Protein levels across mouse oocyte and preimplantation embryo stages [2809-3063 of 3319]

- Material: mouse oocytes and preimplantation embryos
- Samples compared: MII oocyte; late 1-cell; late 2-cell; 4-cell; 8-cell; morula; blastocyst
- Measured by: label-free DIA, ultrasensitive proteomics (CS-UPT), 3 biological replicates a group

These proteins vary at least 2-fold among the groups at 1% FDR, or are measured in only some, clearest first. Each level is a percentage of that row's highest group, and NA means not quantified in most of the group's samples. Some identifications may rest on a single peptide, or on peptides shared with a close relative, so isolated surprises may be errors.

symbol	name	MII oocyte	late 1-cell	late 2-cell	4-cell	8-cell	morula	blastocyst
Prss35	Inactive serine protease 35	100	60	94	51	65	44	35
Htatsf1	17S U2 SnRNP complex component HTATSF1	75	76	53	50	58	47	100
Afg2a	ATPase family gene 2 protein homolog A	57	63	39	47	53	72	100
Acox1	Peroxisomal acyl-coenzyme A oxidase 1	39	39	46	48	54	61	100
Gaa	Lysosomal alpha-glucosidase	26	NA	NA	NA	43	60	100
Nat9	Alpha/beta-tubulin-N-acetyltransferase 9	51	26	46	25	24	30	100
Pla2g6	85/88 kDa calcium-independent phospholipase A2	93	100	88	97	73	72	48
Polr1d	DNA-directed RNA polymerases I and III subunit RPAC2	NA	NA	52	27	62	85	100
Bcl7a	B-cell CLL/lymphoma 7 protein family member A	NA	NA	NA	NA	22	39	100
Angel2	Protein angel homolog 2	74	100	77	48	33	45	31
Gstk1	Glutathione S-transferase kappa 1	90	68	93	90	100	85	47
Map3k5	Mitogen-activated protein kinase kinase kinase 5	89	100	92	76	75	58	44
Pigs	GPI-anchor transamidase component PIGS	100	86	94	90	73	57	45
Ipo9	Importin-9	100	93	93	96	92	88	50
Srp68	Signal recognition particle subunit SRP68	49	46	54	51	57	60	100
Rtf2	Replication termination factor 2	68	NA	NA	55	38	96	100
Nelfcd	Negative elongation factor D	29	NA	NA	NA	50	100	91
Mob4	MOB-like protein phocein	93	98	100	97	80	62	49
Sos1	Son of sevenless homolog 1	36	45	25	NA	73	100	85
Rnf216	E3 ubiquitin-protein ligase RNF216	42	28	63	65	100	85	NA
Uros	Uroporphyrinogen-III synthase	99	91	100	90	51	79	41
Thyn1	Thymocyte nuclear protein 1	46	55	53	39	40	62	100
Wipf2	WAS/WASL-interacting protein family member 2	43	60	77	94	97	90	100
Lias	Lipoyl synthase, mitochondrial	NA	NA	NA	NA	35	53	100
Ifrd1	Interferon-related developmental regulator 1	100	76	45	54	65	59	46
Tyw1	S-adenosyl-L-methionine-dependent tRNA 4-demethylwyosine synthase TYW1	52	100	34	40	32	30	81
Cand2	Cullin-associated NEDD8-dissociated protein 2	47	69	68	78	80	100	53
Kgd4	Alpha-ketoglutarate dehydrogenase component 4	75	83	100	92	83	86	46
Synrg	Synergin gamma	69	100	81	76	56	36	61
Tmem254	Transmembrane protein 254	NA	NA	NA	25	NA	NA	100
Thumpd1	THUMP domain-containing protein 1	49	61	55	58	66	75	100
Znf706	Zinc finger protein 706	31	49	55	50	63	93	100
Dnajb12	DnaJ homolog subfamily B member 12	51	52	49	40	49	63	100
Ctsz	Cathepsin Z	NA	NA	NA	33	55	73	100
Slc25a13	Electrogenic aspartate/glutamate antiporter SLC25A13, mitochondrial	NA	20	NA	NA	55	42	100
Suco	SUN domain-containing ossification factor	100	90	39	26	NA	NA	41
Exd2	Exonuclease 3'-5' domain-containing protein 2	59	100	NA	NA	32	NA	39
Nlrp4e	NACHT, LRR and PYD domains-containing protein 4E	97	84	94	98	100	84	48
Angel1	Protein angel homolog 1	69	100	71	69	46	42	36
Rab5if	GEL complex subunit OPTI	64	50	43	37	37	33	100
M6pr	Cation-dependent mannose-6-phosphate receptor	46	42	50	55	25	72	100
Nup214	Nuclear pore complex protein Nup214	48	65	75	69	74	69	100
Kif1a	Kinesin-like protein KIF1A	61	100	72	76	58	69	41
Ergic2	Endoplasmic reticulum-Golgi intermediate compartment protein 2	97	100	92	83	74	49	51
Ttl	Tubulin--tyrosine ligase	41	54	50	43	74	98	100
Itgb1	Integrin beta-1	54	52	63	55	48	54	100
Znf451	E3 SUMO-protein ligase ZNF451	70	100	61	45	39	34	56
Irf3	Interferon regulatory factor 3	100	25	96	79	48	52	29
H2-L/H2-D1	H-2 class I histocompatibility antigen, alpha chain	NA	NA	NA	NA	NA	28	100
Nlrp4a	NACHT, LRR and PYD domains-containing protein 4A	98	80	93	97	100	81	45
Pdlim2	PDZ and LIM domain protein 2	94	63	100	71	42	37	NA
Rbsn	Rabenosyn-5	NA	24	47	60	91	100	36
Itpk1	Inositol-tetrakisphosphate 1-kinase	79	86	100	93	63	68	38
Rabif	Guanine nucleotide exchange factor MSS4	43	97	99	100	81	74	70
Plekha1	Pleckstrin homology domain-containing family A member 1	32	50	44	78	71	54	100
Zp3	Zona pellucida sperm-binding protein 3	68	83	100	86	66	88	47
Atm	Serine-protein kinase ATM	NA	NA	NA	NA	NA	28	100
Epb41l1	Band 4.1-like protein 1	33	43	31	35	44	53	100
Otulin	Ubiquitin thioesterase otulin	100	80	89	85	67	72	47
Rdh13	Retinol dehydrogenase 13	53	38	34	46	45	55	100
D7Ertd443e	(E2-independent) E3 ubiquitin-conjugating enzyme FATS	21	51	71	100	62	46	NA
Ppp1r12a	Protein phosphatase 1 regulatory subunit 12A	49	49	60	60	57	64	100
Nlrp4f	NACHT, LRR and PYD domains-containing protein 4F	85	68	88	84	100	84	45
Ankrd10	Ankyrin repeat domain-containing protein 10	NA	NA	15	67	94	100	38
Ddah2	Putative hydrolase DDAH2	NA	NA	33	34	37	45	100
Btf3l4	Transcription factor BTF3 homolog 4	83	100	97	86	62	60	39
Gata6	Transcription factor GATA-6	NA	NA	NA	NA	30	100	33
Exoc3	Exocyst complex component 3	46	53	NA	NA	73	26	100
Cdk7	Cyclin-dependent kinase 7	34	38	51	25	52	64	100
Aktip	AKT-interacting protein	80	88	100	69	87	59	44
Rpp40	Ribonuclease P protein subunit p40	NA	NA	NA	NA	28	38	100
Chaf1a	Chromatin assembly factor 1 subunit A	57	58	51	31	40	36	100
Klf13	Krueppel-like factor 13	NA	NA	NA	NA	38	45	100
Hgh1	Protein HGH1 homolog	47	57	61	69	73	100	78
Fcho2	F-BAR domain only protein 2	67	100	96	99	68	94	40
Rpusd4	Pseudouridylate synthase RPUSD4, mitochondrial	100	74	49	47	45	65	61
Dgke	Diacylglycerol kinase epsilon	87	65	100	94	74	45	38
Slc15a4	Solute carrier family 15 member 4	78	93	100	79	75	74	45
Nucb2	Nucleobindin-2	29	29	36	42	100	86	64
Sypl1	Synaptophysin-like protein 1	86	82	100	92	90	84	42
Ccdc22	Coiled-coil domain-containing protein 22	55	68	42	44	51	41	100
Cux1	Homeobox protein cut-like 1	69	78	58	56	70	41	100
Ctsb	Cathepsin B	51	46	54	62	59	47	100
Thumpd3	tRNA (guanine(6)-N(2))-methyltransferase THUMP3	55	71	60	56	43	61	100
Fut8	Alpha-(1,6)-fucosyltransferase	83	100	89	80	60	69	37
Polr2g	DNA-directed RNA polymerase II subunit RPB7	92	78	85	97	100	84	41
Cdv3	Protein CDV3	81	85	100	91	62	89	47
Noc4l	Nucleolar complex protein 4 homolog	NA	NA	NA	14	33	67	100
Elp1	Elongator complex protein 1	51	48	40	39	53	49	100
Spag9	C-Jun-amino-terminal kinase-interacting protein 4	50	55	57	52	39	56	100
Mrps5	Small ribosomal subunit protein uS5m	44	58	42	43	44	49	100
Atg13	Autophagy-related protein 13	45	38	33	43	49	48	100
Ppt2	Lysosomal thioesterase PPT2	78	59	52	25	56	66	100
Uba5	Ubiquitin-like modifier-activating enzyme 5	41	59	55	51	52	71	100
Mtpn	Myotrophin	99	84	100	71	34	60	45
Pex3	Peroxisomal biogenesis factor 3	100	91	48	62	57	59	47
Tead1	Transcriptional enhancer factor TEF-1	NA	NA	NA	NA	38	56	100
Arfgef3	Brefeldin A-inhibited guanine nucleotide-exchange protein 3	100	85	98	60	65	24	NA
Dazap1	DAZ-associated protein 1	66	67	47	47	45	50	100
Ube2a	Ubiquitin-conjugating enzyme E2 A	89	100	81	82	33	58	29
Nampt	Nicotinamide phosphoribosyltransferase	50	55	62	76	89	100	87
Mrps26	Small ribosomal subunit protein mS26	41	41	49	40	31	35	100
Ccdc88c	Protein Daple	27	NA	NA	NA	52	100	89
Ube2j1	Ubiquitin-conjugating enzyme E2 J1	89	97	100	90	71	47	66
Ell	RNA polymerase II elongation factor ELL	80	74	47	55	34	62	100
Phf6	PHD finger protein 6	64	84	53	64	39	64	100
Tmed3	Transmembrane emp24 domain-containing protein 3	72	70	82	100	80	64	42
Ptges2	Prostaglandin E synthase 2	64	72	57	56	47	52	100
Taf6	Transcription initiation factor TFIID subunit 6	82	52	37	33	60	65	100
Urb1	Nucleolar pre-ribosomal-associated protein 1	33	NA	NA	NA	30	58	100
Tmem30a	Cell cycle control protein 50A	93	100	95	91	72	75	48
Bola1	BolA-like protein 1	53	34	99	65	69	78	100
Psip1	PC4 and SFRS1-interacting protein	47	89	85	74	60	59	100
Ptms	Parathymosin	NA	NA	NA	NA	91	18	100
Hs1bp3	HCLS1-binding protein 3	49	62	64	47	43	38	100
Tnpo2	Transportin-2	68	100	77	96	90	83	36
Sirt6	NAD-dependent protein deacylase sirtuin-6	27	31	NA	NA	47	64	100
Wdr44	WD repeat-containing protein 44	87	79	85	100	75	70	43
Gtf3c2	General transcription factor 3C polypeptide 2	51	48	43	45	62	90	100
Nedd8	Ubiquitin-like protein NEDD8	100	66	98	66	47	65	41
Epha4	Ephrin type-A receptor 4	33	NA	NA	NA	NA	NA	100
Wee1	Wee1-like protein kinase	NA	NA	NA	NA	36	NA	100
Dipk1a	Divergent protein kinase domain 1A	100	87	84	76	66	80	34
Mpi	Mannose-6-phosphate isomerase	96	73	92	89	100	61	47
Pstk	L-seryl-tRNA(Sec) kinase	63	73	59	38	78	NA	100
Ect2	Protein ECT2	100	70	48	44	46	49	78
Atp9a	Probable phospholipid-transporting ATPase IIA	100	89	82	57	88	68	40
Bora	Protein aurora borealis	100	98	60	58	33	48	39
Exog	Nuclease EXOG, mitochondrial	NA	NA	29	NA	69	NA	100
Mcrip2	MAPK regulated corepressor interacting protein 2	NA	NA	NA	NA	28	73	100
Ncdn	Neurochondrin	100	NA	NA	NA	29	39	52
Abt1	Activator of basal transcription 1	54	NA	33	38	58	69	100
Cdc40	Pre-mRNA-processing factor 17	82	98	52	46	58	48	100
Scyl1	N-terminal kinase-like protein	100	89	85	80	46	NA	36
Gigyf1	GRB10-interacting GYF protein 1	NA	NA	NA	NA	36	NA	100
Phyh	Phytanoyl-CoA dioxygenase, peroxisomal	NA	NA	NA	NA	49	87	100
Nck2	Cytoplasmic protein NCK2	NA	NA	NA	NA	NA	38	100
Kif18b	Kinesin-like protein KIF18B	49	NA	49	42	71	93	100
Gga1	ADP-ribosylation factor-binding protein GGA1	51	54	46	48	46	46	100
Eny2	Transcription and mRNA export factor ENY2	100	77	53	31	40	47	86
Dars1	Aspartate--tRNA ligase, cytoplasmic	55	44	59	53	77	81	100
Rida	2-iminobutanoate/2-iminopropanoate deaminase	97	86	93	100	71	85	43
Psmb8	Proteasome subunit beta type-8	77	30	62	68	60	70	100
Gemin6	Gem-associated protein 6	71	87	51	35	37	34	100
Snx16	Sorting nexin-16	46	54	54	63	77	87	100
Lzts1	Leucine zipper putative tumor suppressor 1	100	37	78	66	51	43	NA
Spcs3	Signal peptidase complex subunit 3	100	84	55	59	47	46	51
Khdc1a/Khdc1c	KH homology domain-containing protein 1A	66	62	66	88	86	100	50
Fkbp1a	Peptidyl-prolyl cis-trans isomerase FKBP1A	95	69	100	89	78	67	49
Srsf2	Serine/arginine-rich splicing factor 2	35	39	49	52	38	100	56
Ssr1	Translocon-associated protein subunit alpha	97	66	55	87	35	71	100
Cks1b	Cyclin-dependent kinases regulatory subunit 1	100	92	83	74	51	49	49
Pcyt1b	Choline-phosphate cytidylyltransferase B	100	74	69	78	76	46	47
Ppil4	Peptidyl-prolyl cis-trans isomerase-like 4	59	49	42	45	59	78	100
Pfdn2	Prefoldin subunit 2	100	43	64	45	41	49	27
Sap18	Histone deacetylase complex subunit SAP18	35	39	47	59	60	63	100
Ogfr	Opioid growth factor receptor	81	100	89	72	85	56	37
Selenow	Selenoprotein W	87	84	84	100	87	82	44
Rad50	DNA repair protein RAD50	62	70	56	51	60	47	100
Tonsl	Tonsoku-like protein	86	74	79	76	42	52	100
Ssr3	Translocon-associated protein subunit gamma	70	76	58	49	43	57	100
Fsaf1	40S small subunit processome assembly factor 1	NA	NA	NA	NA	32	47	100
Commd1	COMM domain-containing protein 1	87	38	29	59	NA	NA	100
Chd1l	Chromodomain-helicase-DNA-binding protein 1-like	80	100	73	60	68	54	41
Atox1	Copper transport protein ATOX1	100	59	69	69	57	48	28
Naaa	N-acylethanolamine-hydrolyzing acid amidase	45	49	32	43	57	38	100
Gprc5c	G-protein coupled receptor family C group 5 member C	57	39	54	66	48	64	100
Ciao1	Probable cytosolic iron-sulfur protein assembly protein CIAO1	100	76	89	95	95	82	47
Lrrc42	Leucine-rich repeat-containing protein 42	100	28	NA	NA	40	NA	43
Kdm6b	Lysine-specific demethylase 6B	97	66	NA	NA	NA	31	100
Rnf126	E3 ubiquitin-protein ligase RNF126	72	87	100	66	51	54	35
Fam241b	Protein FAM241B	37	49	100	46	43	35	32
Chuk	Inhibitor of nuclear factor kappa-B kinase subunit alpha	52	69	67	77	73	100	44
Brd3	Bromodomain-containing protein 3	NA	NA	NA	NA	43	83	100
Acbd6	Acyl-CoA-binding domain-containing protein 6	72	40	31	29	100	77	97
Tmbim1	Protein lifeguard 3	100	28	33	31	NA	NA	NA
Isoc1	Isochorismatase domain-containing protein 1	46	53	47	59	57	57	100
Erf	ETS domain-containing transcription factor ERF	NA	NA	NA	NA	39	63	100
Foxk1	Forkhead box protein K1	22	100	NA	NA	NA	NA	76
Exoc8	Exocyst complex component 8	44	61	69	85	79	67	100
Pkp4	Plakophilin-4	77	86	87	59	51	37	100
Pip5k1c	Phosphatidylinositol 4-phosphate 5-kinase type-1 gamma	80	93	100	83	85	78	42
Arl14ep	ARL14 effector protein	58	75	100	78	46	42	36
Max	Protein max	40	45	42	41	34	48	100
Flnc	Filamin-C	37	47	46	51	58	66	100
Arnt	Aryl hydrocarbon receptor nuclear translocator	76	36	NA	38	53	73	100
Strn3	Striatin-3	45	47	38	39	56	65	100
Exosc6	Exosome complex component MTR3	59	63	56	62	49	66	100
Znf106	Zinc finger protein 106	NA	100	NA	NA	35	72	94
Hmbs	Porphobilinogen deaminase	49	59	49	44	61	50	100
Pop4	Ribonuclease P protein subunit p29	NA	36	NA	NA	43	45	100
Asf1a	Histone chaperone ASF1A	100	66	63	51	37	35	88
Napsa	Napsin-A	66	94	100	93	80	78	45
Psmd8	26S proteasome non-ATPase regulatory subunit 8	55	43	50	57	72	98	100
Pgs1	CDP-diacylglycerol--glycerol-3-phosphate 3-phosphatidyltransferase, mitochondrial	87	71	82	100	94	83	47
Pstpip2	Proline-serine-threonine phosphatase-interacting protein 2	73	100	73	65	51	37	37
Ehbp1	EH domain-binding protein 1	63	100	70	65	46	36	43
Lnpep	Leucyl-cystinyl aminopeptidase	56	88	87	68	69	36	100
Edc3	Enhancer of mRNA-decapping protein 3	NA	NA	NA	NA	42	76	100
Shq1	Protein SHQ1 homolog	57	100	50	39	33	NA	59
Arl8b	ADP-ribosylation factor-like protein 8B	81	66	75	100	77	81	49
Nutf2	Nuclear transport factor 2	55	98	81	99	86	100	36
Orc6	Origin recognition complex subunit 6	100	77	33	41	NA	62	NA
Dgat1	Diacylglycerol O-acyltransferase 1	59	100	80	77	42	50	47
Txndc11	Thioredoxin domain-containing protein 11	87	100	77	90	NA	33	45
Farp1	FERM, ARHGEF and pleckstrin domain-containing protein 1	60	100	77	68	46	47	65
Gns	N-acetylglucosamine-6-sulfatase	79	100	56	47	47	52	63
Mre11	Double-strand break repair protein MRE11	67	78	77	50	48	44	100
Gale	UDP-glucose 4-epimerase	77	74	83	85	100	78	50
Mtfr1	Mitochondrial fission regulator 1	44	40	48	37	43	45	100
Mpc2	Mitochondrial pyruvate carrier 2	53	42	49	53	72	68	100
Rnls	Renalase	68	68	100	95	70	71	41
Clptm1l	Lipid scramblase CLPTM1L	100	84	83	91	51	43	67
Kti12	Protein KTI12 homolog	NA	NA	38	51	70	64	100
Rflnb	Refilin-B	NA	NA	NA	NA	37	48	100
Dhcr7	7-dehydrocholesterol reductase	63	64	85	91	73	100	39
Cyth3	Cytohesin-3	73	91	100	91	70	52	44
Nudcd3	NudC domain-containing protein 3	100	93	95	81	74	49	50
C1qbp	Complement component 1 Q subcomponent-binding protein, mitochondrial	47	36	43	45	29	58	100
Xiap	E3 ubiquitin-protein ligase XIAP	NA	NA	NA	NA	35	59	100
Whamm	WASP homolog-associated protein with actin, membranes and microtubules	83	100	98	83	50	55	76
Rab11fip5	Rab11 family-interacting protein 5	40	46	51	56	70	69	100
Ints5	Integrator complex subunit 5	NA	NA	NA	NA	34	NA	100
Tmem231	Transmembrane protein 231	44	45	NA	35	51	43	100
Gk5	Glycerol kinase 5	32	NA	NA	NA	46	84	100
Fdx1	Adrenodoxin, mitochondrial	70	100	86	72	32	48	59
Atpaf1	ATP synthase mitochondrial F1 complex assembly factor 1	38	58	54	56	50	51	100
Kiaa2013	Uncharacterized protein KIAA2013	76	83	96	100	80	88	49
Add2	Beta-adducin	81	100	76	76	63	49	48
Msh4	MutS protein homolog 4	68	78	100	90	56	68	42
Gpatch11	G patch domain-containing protein 11	72	100	62	57	41	50	64
Aaas	Aladin	100	75	76	77	53	47	60
Lmtk2	Serine/threonine-protein kinase LMTK2	NA	NA	NA	NA	32	66	100
Ambra1	Activating molecule in BECN1-regulated autophagy protein 1	100	74	61	63	51	47	70
Nubp2	Cytosolic Fe-S cluster assembly factor NUBP2	53	60	47	57	64	89	100
Tubb2b	Tubulin beta-2B chain	94	93	84	100	68	81	43
Fabp5	Fatty acid-binding protein 5	92	77	100	92	80	84	49
Hmgcl	Hydroxymethylglutaryl-CoA lyase, mitochondrial	51	45	51	62	63	77	100
Phip	PH-interacting protein	74	34	NA	NA	NA	NA	100
Rtn3	Reticulon-3	100	88	95	90	70	48	63
Cwc15	Spliceosome-associated protein CWC15 homolog	51	57	35	50	57	86	100
Rbm18	Probable RNA-binding protein 18	50	30	NA	NA	100	NA	NA
Trappc5	Trafficking protein particle complex subunit 5	99	100	92	89	84	99	48
Kif4	Chromosome-associated kinesin KIF4	100	72	50	63	70	68	98
Dynlrb1	Dynein light chain roadblock-type 1	100	81	78	61	52	55	38
Tubb1	Tubulin beta-1 chain	56	79	83	100	55	74	38
Rpp25l	Ribonuclease P protein subunit p25-like protein	NA	NA	NA	NA	NA	40	100
Pcif1	mRNA (2'-O-methyladenosine-N(6)-)-methyltransferase	71	71	76	48	71	32	100
Trappc9	Trafficking protein particle complex subunit 9	100	98	100	88	97	79	45
Gab1	GRB2-associated-binding protein 1	NA	NA	NA	NA	NA	38	100
Atxn3	Ataxin-3	48	60	69	80	80	99	100
Dclre1a	DNA cross-link repair 1A protein	100	43	NA	NA	NA	NA	NA
Cxadr	Coxsackievirus and adenovirus receptor homolog	40	46	60	73	60	88	100
Odf2	Outer dense fiber protein 2	42	100	77	64	73	50	50
Ipp	Actin-binding protein IPP	100	86	45	NA	37	33	NA